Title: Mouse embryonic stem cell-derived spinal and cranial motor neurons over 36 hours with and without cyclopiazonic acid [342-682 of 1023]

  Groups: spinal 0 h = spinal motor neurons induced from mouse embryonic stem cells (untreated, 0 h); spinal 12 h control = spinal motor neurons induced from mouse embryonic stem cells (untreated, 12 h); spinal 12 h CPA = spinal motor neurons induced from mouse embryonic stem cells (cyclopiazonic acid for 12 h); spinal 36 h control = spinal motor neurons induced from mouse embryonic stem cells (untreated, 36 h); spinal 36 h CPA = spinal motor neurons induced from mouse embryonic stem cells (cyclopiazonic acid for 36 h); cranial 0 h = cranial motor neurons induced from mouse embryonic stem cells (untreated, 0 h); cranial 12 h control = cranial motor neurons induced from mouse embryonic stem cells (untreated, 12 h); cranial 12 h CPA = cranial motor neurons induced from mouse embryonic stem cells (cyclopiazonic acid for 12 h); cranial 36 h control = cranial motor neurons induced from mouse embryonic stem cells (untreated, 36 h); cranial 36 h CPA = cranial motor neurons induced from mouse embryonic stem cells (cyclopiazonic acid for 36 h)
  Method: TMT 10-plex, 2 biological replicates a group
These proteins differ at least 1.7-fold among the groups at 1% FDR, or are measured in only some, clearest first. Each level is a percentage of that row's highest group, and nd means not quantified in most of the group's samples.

Symbol	Description	spinal 0 h	spinal 12 h control	spinal 12 h CPA	spinal 36 h control	spinal 36 h CPA	cranial 0 h	cranial 12 h control	cranial 12 h CPA	cranial 36 h control	cranial 36 h CPA
Pcnp	PEST proteolytic signal-containing nuclear protein	100	81	65	50	51	98	62	58	43	37
Atp1b1	Sodium/potassium-transporting ATPase subunit beta-1	54	51	47	52	47	88	98	93	100	77
Lmna	Prelamin-A/C	80	82	64	68	52	100	79	68	55	33
Smarcc2	SWI/SNF complex subunit SMARCC2	100	99	64	59	57	85	70	66	48	32
Palm3	Paralemmin-3	51	52	40	39	39	100	86	81	57	42
Sf3b4	Splicing factor 3B subunit 4	95	78	71	63	48	100	67	61	45	32
Ccdc50	Coiled-coil domain-containing protein 50	97	75	52	50	52	100	80	69	48	36
Surf6	Surfeit locus protein 6	82	76	69	60	56	100	70	76	43	39
Svip	Small VCP/p97-interacting protein	61	61	48	42	44	100	91	93	64	47
Ablim3	Actin-binding LIM protein 3	39	47	38	49	40	87	100	74	96	72
Ik	Protein Red	94	84	67	55	49	100	67	63	42	34
Col26a1	Collagen alpha-1(XXVI) chain	92	100	84	82	78	63	55	51	59	40
Puf60	Poly(U)-binding-splicing factor PUF60	100	70	60	49	41	99	62	61	40	34
Fam168a	Protein FAM168A	80	100	87	97	91	57	55	43	56	52
Cux1	Homeobox protein cut-like 1	100	87	62	64	54	98	62	61	44	38
Vstm2l	V-set and transmembrane domain-containing protein 2-like protein	47	49	42	53	42	78	100	69	95	63
Nsg2	Neuronal vesicle trafficking-associated protein 2	45	49	35	47	37	96	100	53	99	42
Ctnnb1	Catenin beta-1	77	57	51	50	41	93	100	82	85	54
Lmnb1	Lamin-B1	100	91	75	74	55	78	64	57	51	37
Nol8	Nucleolar protein 8	99	89	76	65	56	100	66	66	47	42
Sh3bgrl3	SH3 domain-binding glutamic acid-rich-like protein 3	68	54	46	42	41	100	88	70	63	45
Dynll2	Dynein light chain 2, cytoplasmic	100	83	70	68	66	62	58	56	44	39
Eps15	Epidermal growth factor receptor substrate 15	48	49	38	37	41	100	90	91	62	49
Nup153	Nuclear pore complex protein Nup153	94	80	73	64	51	100	70	66	47	37
Nufip2	FMR1-interacting protein NUFIP2	87	76	63	57	53	100	66	63	45	38
Cacna2d2	Voltage-dependent calcium channel subunit alpha-2/delta-2	53	58	46	48	53	97	97	100	90	76
Tspan2	Tetraspanin-2	53	47	44	43	46	94	89	100	85	76
Gtf2a1	Transcription initiation factor IIA subunit 1	95	95	68	65	65	100	64	66	46	39
Pde4b	Phosphodiesterase	45	50	39	50	52	93	96	100	87	89
Pspc1	Paraspeckle component 1	100	84	69	62	65	75	55	57	42	41
Cycs	Cytochrome c, somatic	93	67	62	50	37	100	94	75	66	38
Tcof1	Treacle protein	100	87	70	60	56	90	62	67	44	37
Shc1	SHC-transforming protein 1	53	47	49	53	55	79	90	93	92	100
Krt18	Keratin, type I cytoskeletal 18	96	100	97	80	84	44	37	42	34	33
Phf3	PHD finger protein 3	100	79	64	51	47	88	62	64	44	39
Msrb2	Methionine-R-sulfoxide reductase B2, mitochondrial	57	53	45	46	39	100	93	73	80	49
Lsm14a	Protein LSM14 homolog A	100	84	70	63	52	90	69	71	48	37
Rrs1	Ribosome biogenesis regulatory protein homolog	89	74	68	56	53	100	76	76	49	41
Prkca	Protein kinase C alpha type	49	46	53	52	52	74	90	100	96	93
Capn1	Calpain-1 catalytic subunit	54	51	50	57	53	73	93	87	100	89
Golga5	Golgin subfamily A member 5	99	91	67	65	52	100	63	58	45	35
Thrap3	Thyroid hormone receptor-associated protein 3	98	79	70	57	51	100	63	72	42	34
Sptan1	Spectrin alpha chain, non-erythrocytic 1	67	54	46	43	41	97	100	85	72	50
Cmc1	COX assembly mitochondrial protein homolog	91	100	71	71	64	99	82	69	61	40
Timm8b	Mitochondrial import inner membrane translocase subunit Tim8 B	81	80	51	52	49	100	65	54	46	37
Ntng1	Netrin-G1	52	55	48	53	53	94	98	100	94	83
Sdk2	Protein sidekick-2	49	53	51	51	54	97	98	100	96	87
Tfeb	Transcription factor EB	45	46	34	34	36	100	68	69	37	40
Stmn4	Stathmin-4	80	67	46	51	43	100	77	65	48	38
Slc7a1	High affinity cationic amino acid transporter 1	45	45	52	41	52	90	78	100	59	94
Pnn	Pinin	100	88	79	69	60	93	71	76	50	37
Gng3	Guanine nucleotide-binding protein G(I)/G(S)/G(O) subunit gamma-3	54	52	44	44	44	88	99	89	100	63
H1-1	Histone H1.1	100	95	92	72	67	67	54	66	46	38
Dmtn	Dematin	48	49	39	41	38	85	100	76	63	39
Rras	Ras-related protein R-Ras	56	57	53	50	56	98	95	100	96	92
Acss2	Acetyl-coenzyme A synthetase, cytoplasmic	40	43	48	48	52	49	64	65	70	100
Slc35d3	Solute carrier family 35 member D3	63	76	76	100	93	39	38	42	44	35
Tmem74	Transmembrane protein 74	43	48	39	35	37	100	53	60	60	47
Dbn1	Drebrin	98	79	60	48	46	100	83	79	58	40
Syngr1	Synaptogyrin-1	52	52	50	51	47	80	95	90	100	85
Pcsk2	Neuroendocrine convertase 2	55	58	49	64	54	84	100	80	100	83
Safb2	Scaffold attachment factor B2	96	73	69	58	55	100	63	73	44	39
Qki	KH domain-containing RNA-binding protein QKI	100	100	97	98	100	53	46	47	47	46
Naca	Nascent polypeptide-associated complex subunit alpha, muscle-specific form	96	66	46	44	36	100	62	62	41	37
Fxyd7	FXYD domain-containing ion transport regulator 7	75	82	51	67	56	63	85	65	100	35
Fgfr1	Fibroblast growth factor receptor 1	100	94	65	70	71	58	48	55	48	46
Cnr1	Cannabinoid receptor 1	53	48	42	44	43	87	100	86	93	69
Adap1	ArfGAP with dual PH domains 1	46	52	53	62	65	53	76	67	96	100
Golga2	Golgin subfamily A member 2	85	78	61	57	53	100	60	59	42	37
Kcnd3	A-type voltage-gated potassium channel KCND3	100	86	94	87	83	51	50	51	53	49
Syt11	Synaptotagmin-11	60	56	49	56	52	96	95	96	100	75
Slco4a1	Solute carrier organic anion transporter family member 4A1	56	56	66	45	47	100	93	97	82	73
Ifitm2	Interferon-induced transmembrane protein 2	44	53	42	38	41	100	96	91	74	71
Pex19	Peroxisomal biogenesis factor 19	86	70	49	48	45	100	70	63	46	39
Calb1	Calbindin	75	100	50	75	54	60	53	54	43	35
Rnf150	RING finger protein 150	59	52	45	45	44	100	99	80	81	65
Rdx	Radixin	100	66	64	50	48	85	79	78	55	46
Sh3kbp1	SH3 domain-containing kinase-binding protein 1	61	49	42	39	40	100	92	82	61	43
Sema4d	Semaphorin-4D	57	53	48	53	49	94	100	87	93	72
Chrna3	Neuronal acetylcholine receptor subunit alpha-3	43	42	35	36	35	100	76	72	65	58
Jund	Transcription factor JunD	86	69	64	50	52	100	72	89	45	43
Rps21	Small ribosomal subunit protein eS21	92	75	61	52	47	100	75	68	52	40
Hmgb3	High mobility group protein B3	100	90	70	65	64	73	54	52	44	36
Zrsr2	U2 small nuclear ribonucleoprotein auxiliary factor 35 kDa subunit-related protein 2	100	76	77	68	57	86	71	76	53	42
Bod1l	Biorientation of chromosomes in cell division protein 1-like 1	100	89	66	62	58	94	67	63	49	41
Lasp1	LIM and SH3 domain protein 1	98	94	71	62	59	100	83	70	54	41
Sdf4	45 kDa calcium-binding protein	85	100	49	74	54	85	64	43	57	37
Eeig2	EEIG family member 2	49	50	52	54	53	80	95	78	91	100
Ptprd	Receptor-type tyrosine-protein phosphatase delta	100	86	74	94	78	53	60	50	61	44
Snap25	Synaptosomal-associated protein 25	67	68	41	43	39	100	91	69	65	36
Hypk	Huntingtin-interacting protein K	82	70	48	42	44	100	74	76	43	34
Mcc	Mutated in colorectal cancers	100	91	82	74	86	61	57	55	50	48
Cntn1	Contactin-1	59	49	41	47	47	89	71	89	100	64
Cir1	Corepressor interacting with RBPJ 1	100	90	76	72	65	97	65	69	47	41
Pex5l	PEX5-related protein	45	54	46	55	50	87	100	81	100	84
Dpy30	Protein dpy-30 homolog	100	84	62	56	62	75	53	64	40	37
Rrbp1	Ribosome-binding protein 1	100	96	77	71	63	93	67	73	43	35
Tnks1bp1	182 kDa tankyrase-1-binding protein	67	61	47	43	42	100	83	71	53	38
Opcml	Opioid binding protein/cell adhesion molecule-like	64	89	53	100	66	57	57	52	54	42
Astn1	Astrotactin-1	51	50	39	44	42	100	78	61	65	51
St18	Suppression of tumorigenicity 18 protein	46	56	51	47	42	100	78	68	71	76
Gpi	Glucose-6-phosphate isomerase	90	55	54	49	45	88	98	100	81	70
Scn1b	Sodium channel regulatory subunit beta-1	65	69	41	63	48	100	99	71	76	53
Gorasp2	Golgi reassembly-stacking protein 2	100	91	72	68	61	83	58	58	44	39
Wbp4	WW domain-binding protein 4	100	78	65	59	63	89	71	74	47	39
Sdk1	Protein sidekick-1	70	58	52	50	50	100	97	96	85	68
Fubp1	Far upstream element-binding protein 1	100	70	54	49	52	95	54	58	40	34
Prrc2c	Protein PRRC2C	100	87	68	56	55	100	67	71	43	38
Runx1t1	Protein CBFA2T1	100	87	69	73	77	58	53	51	49	46
Mindy3	Ubiquitin carboxyl-terminal hydrolase MINDY-3	45	51	57	56	63	50	66	64	72	100
Morf4l2	Mortality factor 4-like protein 2	100	87	75	63	65	83	61	68	46	39
Nova1	RNA-binding protein Nova-1	100	91	82	84	94	52	45	49	46	47
Efna5	Ephrin-A5	54	53	44	47	48	96	88	100	78	74
Kcna6	Potassium voltage-gated channel subfamily A member 6	55	63	45	49	43	96	100	87	95	65
Lamtor1	Ragulator complex protein LAMTOR1	100	92	72	65	66	98	70	70	50	43
Sumo1	Small ubiquitin-related modifier 1	100	80	66	57	53	99	71	65	48	40
Nell2	Protein kinase C-binding protein NELL2	76	80	82	66	100	48	45	68	41	66
Hdgfl2	Hepatoma-derived growth factor-related protein 2	100	87	71	61	56	92	65	67	48	37
Map2	Microtubule-associated protein 2	100	81	59	54	50	91	72	65	50	36
Mpc2	Mitochondrial pyruvate carrier 2	47	46	50	53	49	58	72	78	93	100
Plec	Plectin	51	49	44	47	43	100	88	81	68	55
Nucb2	Nucleobindin-2	54	56	52	38	60	93	70	100	54	71
Prrc2b	Protein PRRC2B	100	88	64	65	51	99	73	65	53	40
Dock4	Dedicator of cytokinesis protein 4	51	49	53	56	58	59	72	77	83	100
Ints12	Integrator complex subunit 12	100	85	78	60	64	92	72	77	47	44
Il17rd	Interleukin-17 receptor D	57	50	46	47	47	100	85	90	76	70
Ubxn4	UBX domain-containing protein 4	100	75	74	70	61	99	76	75	57	43
Lifr	Leukemia inhibitory factor receptor	50	54	44	50	56	100	80	72	70	63
Dchs2	Dachsous 2 (Drosophila)	35	50	50	56	55	100	78	63	62	51
Ubap2l	Ubiquitin-associated protein 2-like	95	83	66	62	57	100	69	65	47	39
Aatf	Protein AATF	98	75	75	61	51	100	71	75	49	43
Irx5	Iroquois-class homeodomain protein IRX-5	100	95	93	86	89	59	53	55	54	48
Nefl	Neurofilament light polypeptide	100	72	52	61	51	93	76	63	46	35
Tapbpl	Tapasin-related protein	47	55	52	51	56	84	91	100	96	91
Ybx3	Y-box-binding protein 3	54	61	37	41	37	100	64	82	44	36
Cdh12	Cadherin-12	59	60	43	51	49	97	90	84	100	60
Ncoa7	Nuclear receptor coactivator 7	45	49	45	37	50	100	87	76	60	46
Sltm	SAFB-like transcription modulator	92	73	71	67	57	100	71	74	51	39
Kcnk10	Potassium channel subfamily K member 10	59	57	49	56	53	91	92	100	89	88
Zbtb14	Zinc finger and BTB domain-containing protein 14	100	99	90	77	72	85	64	69	45	43
Erc2	ERC protein 2	60	57	48	54	46	99	100	84	79	52
Rab12	Ras-related protein Rab-12	78	84	81	100	92	47	49	52	55	50
Ptpro	Receptor-type tyrosine-protein phosphatase O	50	49	41	48	44	89	93	79	100	73
Sptbn1	Spectrin beta chain, non-erythrocytic 1	66	54	47	45	43	94	100	89	76	54
Snx7	Sorting nexin-7	51	54	57	50	61	81	82	90	82	100
Lcor	Ligand-dependent corepressor	96	89	69	68	62	100	65	61	49	41
Mab21l1	Putative nucleotidyltransferase MAB21L1	43	39	37	42	42	87	96	74	92	100
Nefm	Neurofilament medium polypeptide	100	75	51	57	49	90	66	59	41	36
H4c1	Histone H4	100	97	87	92	58	76	64	61	60	46
Zfp41	Zinc finger protein 41	96	100	87	83	72	73	63	52	53	46
Cbx5	Chromobox protein homolog 5	100	93	72	70	61	86	60	61	49	42
Scn2b	Sodium channel regulatory subunit beta-2	56	59	46	54	54	83	91	90	100	74
Sult4a1	Sulfotransferase 4A1	45	46	48	58	61	57	71	67	84	100
Isl2	Insulin gene enhancer protein ISL-2	100	81	74	79	73	61	55	52	49	49
Slit1	Slit homolog 1 protein	52	53	52	59	58	80	85	90	100	100
Mfap1b	Microfibrillar-associated protein 1B	89	75	70	61	54	100	71	70	51	41
Man1c1	alpha-1,2-Mannosidase	54	44	52	53	51	87	82	100	74	80
Arrb1	Beta-arrestin-1	46	50	55	55	59	53	68	75	77	100
Gnb4	Guanine nucleotide-binding protein subunit beta-4	47	40	44	46	40	83	100	82	96	82
Pitpnc1	Cytoplasmic phosphatidylinositol transfer protein 1	89	85	77	99	100	49	56	54	67	63
Timm13	Mitochondrial import inner membrane translocase subunit Tim13	84	86	61	53	52	100	67	67	51	40
Phkg2	Phosphorylase b kinase gamma catalytic chain, liver/testis isoform	50	54	63	61	67	59	75	79	85	100
Bcl2l13	Bcl-2-like protein 13	80	72	53	49	43	100	79	72	58	38
Arhgdia	Rho GDP-dissociation inhibitor 1	99	70	62	53	48	100	90	87	68	52
Fkbp3	Peptidyl-prolyl cis-trans isomerase FKBP3	78	57	47	46	41	100	78	77	57	42
Cadm2	Cell adhesion molecule 2	48	55	45	50	53	80	100	89	95	69
Cdkn1b	Cyclin-dependent kinase inhibitor 1B	100	87	68	63	59	95	70	65	55	43
Sod1	Superoxide dismutase [Cu-Zn]	94	83	62	49	52	100	82	82	57	47
Clgn	Calmegin	49	57	41	44	41	100	87	63	73	54
Fip1l1	Pre-mRNA 3'-end-processing factor FIP1	100	81	70	56	56	100	62	71	44	41
Sez6	Seizure protein 6	100	98	77	80	80	57	54	55	52	51
Tnrc6b	Trinucleotide repeat-containing gene 6B protein	89	80	66	61	57	100	74	73	54	44
Fdps	Farnesyl pyrophosphate synthase	61	48	46	44	47	99	100	89	79	77
Lysmd4	LysM and putative peptidoglycan-binding domain-containing protein 4	100	90	88	65	77	86	74	75	52	39
Gfer	FAD-linked sulfhydryl oxidase ALR	100	97	82	68	58	88	66	66	53	37
Igsf3	Immunoglobulin superfamily member 3	58	51	48	48	49	89	99	100	94	86
Timm8a1	Mitochondrial import inner membrane translocase subunit Tim8 A	90	88	65	53	57	100	70	74	49	40
Prex1	Phosphatidylinositol 3,4,5-trisphosphate-dependent Rac exchanger 1 protein	48	52	56	56	58	65	77	81	85	100
Epha4	Ephrin type-A receptor 4	100	85	74	80	69	50	52	55	52	50
Ak2	Adenylate kinase 2, mitochondrial	100	83	71	60	49	94	78	71	63	44
Acsl4	Long-chain-fatty-acid--CoA ligase 4	57	49	57	56	53	87	92	91	84	100
Pnp	Purine nucleoside phosphorylase	85	58	61	52	48	100	99	96	80	66
Ccdc92	Coiled-coil domain-containing protein 92	51	53	51	45	57	85	99	100	80	81
Gprc5c	G-protein coupled receptor family C group 5 member C	51	51	38	39	37	100	95	85	59	50
Bmpr2	Bone morphogenetic protein receptor type-2	64	61	47	54	50	100	96	83	84	69
Snca	Alpha-synuclein	39	42	39	38	42	100	96	80	67	37
Dtd2	D-aminoacyl-tRNA deacylase 2	100	75	63	59	53	84	67	68	54	50
Ess2	Splicing factor ESS-2 homolog	100	89	68	66	63	97	67	72	56	42
Ubqln4	Ubiquilin-4	100	90	66	65	57	99	69	72	49	43
Sorbs1	Sorbin and SH3 domain-containing protein 1	66	55	45	46	41	100	75	64	55	42
Gpatch1	G patch domain-containing protein 1	100	78	65	59	53	85	64	61	41	39
Jph4	Junctophilin-4	59	58	53	62	51	100	90	70	71	52
Bacc1	BPTF-associated chromatin complex component 1	93	100	78	72	74	80	58	62	49	45
Lmnb2	Lamin-B2	99	100	78	86	66	88	77	68	64	41
Nol3	Nucleolar protein 3	43	48	42	44	53	88	95	98	96	100
GOLGA7B	Golgin subfamily A member 7B	54	58	49	57	61	86	96	84	100	73
Nedd8	Ubiquitin-like protein NEDD8	96	81	61	55	58	100	80	84	57	43
Agfg1	Arf-GAP domain and FG repeat-containing protein 1	65	58	47	48	46	100	80	74	61	52
Gria4	Glutamate receptor 4	55	56	49	70	53	88	99	73	100	77
Ppp1r18	Phostensin	100	79	65	54	53	90	72	68	49	43
Plppr3	Phospholipid phosphatase-related protein type 3	100	92	64	76	57	83	84	67	75	47
Cgref1	Cell growth regulator with EF hand domain protein 1	46	57	40	50	45	100	81	77	68	53
Znf48	Zinc finger protein 48	100	89	86	79	66	77	67	72	56	48
Casz1	Zinc finger protein castor homolog 1	100	93	75	74	68	64	50	45	45	40
Tab2	TGF-beta-activated kinase 1 and MAP3K7-binding protein 2	100	85	85	72	79	70	64	61	50	47
Gm561	Gene model 561, (NCBI)	94	82	57	59	52	100	82	61	59	40
Got1	Aspartate aminotransferase, cytoplasmic	83	58	62	51	46	97	100	90	77	67
Snrpg	Small nuclear ribonucleoprotein G	100	75	59	57	47	86	60	66	54	43
Cadm1	Cell adhesion molecule 1	100	87	59	54	52	84	70	75	67	45
P33monox	Putative monooxygenase p33MONOX	91	86	68	64	60	100	81	75	62	44
Osbpl3	Oxysterol-binding protein-related protein 3	50	49	50	49	52	85	100	87	84	82
Srfbp1	Serum response factor-binding protein 1	85	80	83	73	64	100	72	66	53	45
Marcks	Myristoylated alanine-rich C-kinase substrate	97	81	55	39	43	87	83	100	61	49
Msl1	Male-specific lethal 1 homolog	100	84	75	73	61	94	69	62	56	48
Smarce1	SWI/SNF-related matrix-associated actin-dependent regulator of chromatin subfamily E member 1	100	96	72	64	62	86	66	65	49	40
Mgst1	Microsomal glutathione S-transferase 1	84	96	100	82	96	52	54	52	47	53
Sema5a	Semaphorin-5A	52	52	40	49	46	100	80	64	70	63
Pnkd	Probable thioesterase PNKD	53	54	53	56	54	89	99	94	100	95
Cdc42ep4	Cdc42 effector protein 4	75	70	56	46	44	100	72	64	49	41
Snrpa	U1 small nuclear ribonucleoprotein A	100	69	67	63	54	88	66	70	53	46
Gprasp1	G-protein coupled receptor-associated sorting protein 1	100	99	74	92	72	79	67	56	59	50
Rnf14	E3 ubiquitin-protein ligase RNF14	49	58	62	69	69	55	70	65	81	100
Tspan7	Tetraspanin-7	53	51	49	49	49	100	90	80	89	65
Meaf6	Chromatin modification-related protein MEAF6	100	94	73	69	66	81	67	68	54	47
Herpud1	Homocysteine-responsive endoplasmic reticulum-resident ubiquitin-like domain member 1 protein	57	53	79	44	59	59	58	100	44	47
Stx2	Syntaxin-2	61	58	55	53	55	93	100	99	91	81
Myt1	Myelin transcription factor 1	100	88	72	66	64	79	62	58	45	44
Banf1	Barrier-to-autointegration factor	100	85	66	71	65	72	57	60	48	41
Srsf9	Serine/arginine-rich splicing factor 9	100	91	82	72	67	89	59	58	47	45
Emd	Emerin	93	85	70	68	57	100	69	64	51	42
Jam2	Junctional adhesion molecule B	58	63	50	49	56	100	86	90	86	74
Mmtag2	Multiple myeloma tumor-associated protein 2 homolog	87	82	69	58	55	100	63	71	49	41
Gmpr	GMP reductase 1	48	51	51	49	60	59	67	71	78	100
Erc1	ELKS/Rab6-interacting/CAST family member 1	89	77	56	53	54	100	96	81	61	44
Lin7a	Protein lin-7 homolog A	98	100	85	87	97	52	53	50	54	49
Fgf15	Fibroblast growth factor 15	48	55	55	50	50	56	69	90	73	100
Vim	Vimentin	93	65	51	51	43	100	79	74	49	41
Manf	Mesencephalic astrocyte-derived neurotrophic factor	70	68	73	40	66	81	70	100	52	62
Nrp2	Neuropilin-2	59	59	50	56	53	100	84	99	91	87
Son	Protein SON	93	84	69	63	52	100	66	65	44	39
Pde2a	cGMP-dependent 3',5'-cyclic phosphodiesterase	61	59	50	63	52	73	97	76	100	59
Jup	Junction plakoglobin	65	55	50	57	50	81	100	76	95	69
Mgat5	Alpha-1,6-mannosylglycoprotein 6-beta-N-acetylglucosaminyltransferase A	70	65	53	64	52	100	91	76	92	75
Spin1	Spindlin-1	100	92	89	100	87	63	60	51	55	52
Grid1	Glutamate receptor ionotropic, delta-1	100	98	86	100	85	55	58	59	55	56
Slco3a1	Solute carrier organic anion transporter family member 3A1	100	94	80	78	78	61	56	52	54	47
Nup35	Nucleoporin NUP35	100	82	86	89	67	83	72	66	59	43
Cdc5l	Cell division cycle 5-like protein	98	85	77	67	60	100	72	71	51	45
Tmem35a	Novel acetylcholine receptor chaperone	76	76	79	100	80	47	47	51	52	45
Gns	N-acetylglucosamine-6-sulfatase	55	60	48	42	45	100	76	90	51	57
Psmb6	Proteasome subunit beta type-6	100	68	70	58	48	92	94	81	71	61
Acin1	Apoptotic chromatin condensation inducer in the nucleus	100	83	69	61	58	94	61	67	49	44
Fmo1	Flavin-containing monooxygenase 1	57	61	60	58	53	86	100	95	98	96
Nbea	Neurobeachin	77	80	88	93	100	51	55	58	61	70
Fyttd1	UAP56-interacting factor	86	63	60	56	45	100	74	68	51	41
Syt4	Synaptotagmin-4	51	47	50	45	49	76	59	100	52	62
Cdca3	Cell division cycle-associated protein 3	100	88	72	62	53	66	64	53	45	45
Rims3	Regulating synaptic membrane exocytosis protein 3	46	47	51	52	61	71	77	75	84	100
Nop10	H/ACA ribonucleoprotein complex subunit 3	100	79	85	87	65	80	58	55	54	47
Olfm1	Noelin	71	71	52	68	55	100	93	81	91	66
Smim12	Small integral membrane protein 12	100	96	67	66	65	84	66	66	50	44
Sfpq	Splicing factor, proline- and glutamine-rich	100	79	78	61	57	84	70	64	48	45
Ddt	D-dopachrome decarboxylase	93	82	60	51	48	100	84	86	62	51
Zfhx3	Zinc finger homeobox protein 3	52	51	43	52	45	100	75	64	61	49
Gmpr2	GMP reductase 2	50	51	54	57	61	56	67	70	79	100
Znf148	Zinc finger protein 148	97	100	64	73	55	80	60	67	47	43
H2bc21	Histone H2B type 2-E	100	81	69	76	63	73	64	57	57	47
Grb2	Growth factor receptor-bound protein 2	100	81	60	58	57	92	76	66	59	46
Aldoa	Fructose-bisphosphate aldolase A	83	63	60	55	53	97	100	97	85	77
Ldha	L-lactate dehydrogenase A chain	77	52	60	53	51	88	94	100	78	79
Rcn1	Reticulocalbin-1	98	100	77	64	65	72	58	62	46	42
Parm1	Prostate androgen-regulated mucin-like protein 1 homolog	59	62	44	44	50	90	100	85	97	63
Cltb	Clathrin light chain B	66	59	43	42	51	100	91	92	65	51
Rnf115	E3 ubiquitin-protein ligase RNF115	76	88	52	57	56	100	79	72	67	45
Diras1	GTP-binding protein Di-Ras1	47	53	56	58	58	55	77	71	91	100
Lrif1	Ligand-dependent nuclear receptor-interacting factor 1	82	68	63	55	49	100	80	78	50	42
Ptprz1	Receptor-type tyrosine-protein phosphatase zeta	43	44	43	44	45	80	91	77	100	77
Thsd7a	Thrombospondin type-1 domain-containing protein 7A	69	62	47	51	52	100	89	85	82	63
Tpm3-rs7	Tropomyosin 3, related sequence 7	86	74	58	46	49	100	84	93	57	50
Spindoc	Spindlin interactor and repressor of chromatin-binding protein	100	82	53	47	49	78	54	50	46	41
Prpf40a	Pre-mRNA-processing factor 40 homolog A	96	78	77	71	57	100	68	72	52	45
Gpc1	Glypican-1	52	58	45	58	51	82	79	80	100	69
Lzic	Protein LZIC	85	100	57	56	51	87	72	71	51	44
Zc3h14	Zinc finger CCCH domain-containing protein 14	100	81	70	60	56	100	62	66	46	43
Asns	Asparagine synthetase [glutamine-hydrolyzing]	48	47	57	57	63	58	68	72	68	100
Ikzf5	Zinc finger protein Pegasus	86	75	64	64	62	100	68	67	54	48
Nnt	NAD(P) transhydrogenase, mitochondrial	86	73	100	96	71	49	52	46	64	56
Mt1	Metallothionein-1	100	93	86	66	75	78	61	54	50	49
Alyref2	Aly/REF export factor 2	75	70	61	50	46	100	85	77	57	42
Trex1	Three-prime repair exonuclease 1	93	100	99	86	99	94	78	68	67	43
Ndel1	Nuclear distribution protein nudE-like 1	59	60	47	51	50	100	94	88	71	57
Dpf2	Zinc finger protein ubi-d4	84	83	63	56	48	100	71	72	48	42
Frmd4a	FERM domain-containing protein 4A	54	55	53	52	55	100	87	100	67	72
Rbm10	RNA-binding protein 10	94	100	72	65	58	97	63	68	45	44
Isoc1	Isochorismatase domain-containing protein 1	100	77	74	82	73	52	52	52	53	51
Bmerb1	bMERB domain-containing protein 1	70	75	61	66	53	100	87	61	71	47
Gabarapl1	Gamma-aminobutyric acid receptor-associated protein-like 1	54	52	47	45	46	92	99	100	88	72
Cyrib	CYFIP-related Rac1 interactor B	100	92	69	63	69	66	63	62	56	50
Bud13	BUD13 homolog	90	82	75	60	57	100	72	72	53	44
Ufd1	Ubiquitin recognition factor in ER-associated degradation protein 1	100	75	71	60	62	95	89	82	62	49
Golga1	Golgin subfamily A member 1	84	78	58	59	55	100	66	63	55	42
Fign	Fidgetin	73	82	91	92	100	52	54	54	55	58
Robo1	Roundabout homolog 1	100	89	66	72	63	76	71	63	66	50
Ftl1	Ferritin light chain 1	86	100	83	72	79	57	51	55	44	44
Arpc1b	Actin-related protein 2/3 complex subunit 1B	52	50	59	59	57	65	80	75	80	100
Cdk2ap2	Cyclin-dependent kinase 2-associated protein 2	100	88	76	68	67	85	61	66	51	46
Prrc2a	Protein PRRC2A	87	83	67	62	57	100	75	77	53	43
Sumf2	Inactive C-alpha-formylglycine-generating enzyme 2	88	87	53	62	50	100	90	56	77	48
Ncam2	Neural cell adhesion molecule 2	71	59	46	47	52	76	84	89	100	68
Gtf2f1	General transcription factor IIF subunit 1	91	78	74	67	72	100	73	75	62	53
Mt2	Metallothionein-2	100	99	84	67	72	73	55	53	43	44
Atp1b2	Sodium/potassium-transporting ATPase subunit beta-2	100	95	83	85	80	60	56	58	58	53
Bcat1	Branched-chain-amino-acid aminotransferase, cytosolic	47	43	44	43	46	82	84	86	83	100
Trim36	E3 ubiquitin-protein ligase Trim36	46	49	58	62	67	52	72	71	88	100
Cbfb	Core-binding factor subunit beta	54	57	56	57	67	93	89	88	95	100
Hmg20a	High mobility group protein 20A	95	91	68	69	61	100	73	67	55	47
Eif3j2	Eukaryotic translation initiation factor 3 subunit J-B	81	75	53	51	57	100	75	80	52	44
Adss1	Adenylosuccinate synthetase isozyme 1	85	83	90	91	100	51	53	52	53	58
Camk4	Calcium/calmodulin-dependent protein kinase type IV	52	52	57	59	60	64	78	70	82	100
Ca2	Carbonic anhydrase 2	100	87	76	58	58	74	58	61	48	43
Polr1g	DNA-directed RNA polymerase I subunit RPA34	100	94	97	75	66	95	74	71	54	43
Map1b	Microtubule-associated protein 1B	91	69	50	45	45	100	97	85	59	48
Frem2	FRAS1-related extracellular matrix protein 2	100	85	64	85	87	49	43	51	47	44
Ywhaz	14-3-3 protein zeta/delta	90	80	53	47	49	100	85	91	59	50
Tfg	TFG protein	94	84	57	52	55	100	84	86	59	46
A4galt	Lactosylceramide 4-alpha-galactosyltransferase	56	60	52	59	59	100	97	77	86	84
Txnrd1	Thioredoxin reductase 1, cytoplasmic	87	59	59	54	50	93	96	100	76	73
Podxl	Podocalyxin	88	100	81	68	81	59	53	60	46	45
Mapk8ip1	C-Jun-amino-terminal kinase-interacting protein 1	57	52	50	54	54	82	98	93	100	89
Fhod3	FH1/FH2 domain-containing protein 3	56	61	59	62	60	88	94	91	98	100
Pten	Phosphatidylinositol 3,4,5-trisphosphate 3-phosphatase and dual-specificity protein phosphatase PTEN	53	59	72	72	75	51	64	67	85	100
Syt13	Synaptotagmin-13	54	66	51	58	55	100	89	95	94	91
Actn4	Alpha-actinin-4	86	66	67	56	51	96	100	98	78	66
Eif4a2	Eukaryotic initiation factor 4A-II	50	52	55	64	71	50	58	65	78	100
Trim25	E3 ubiquitin/ISG15 ligase TRIM25	54	55	56	57	57	74	81	82	87	100
Cyth1	Cytohesin-1	46	54	62	60	69	74	74	89	91	100
Paqr9	Membrane progesterone receptor epsilon	97	87	100	90	85	54	52	52	63	63
Rpl29	Large ribosomal subunit protein eL29	100	78	70	62	55	99	73	80	53	43
Tex2	Testis-expressed protein 2	53	56	56	57	60	85	100	99	99	97
Chn2	Beta-chimaerin	53	55	49	60	54	62	75	77	99	100
Chrna4	Neuronal acetylcholine receptor subunit alpha-4	100	94	77	90	75	62	60	59	62	55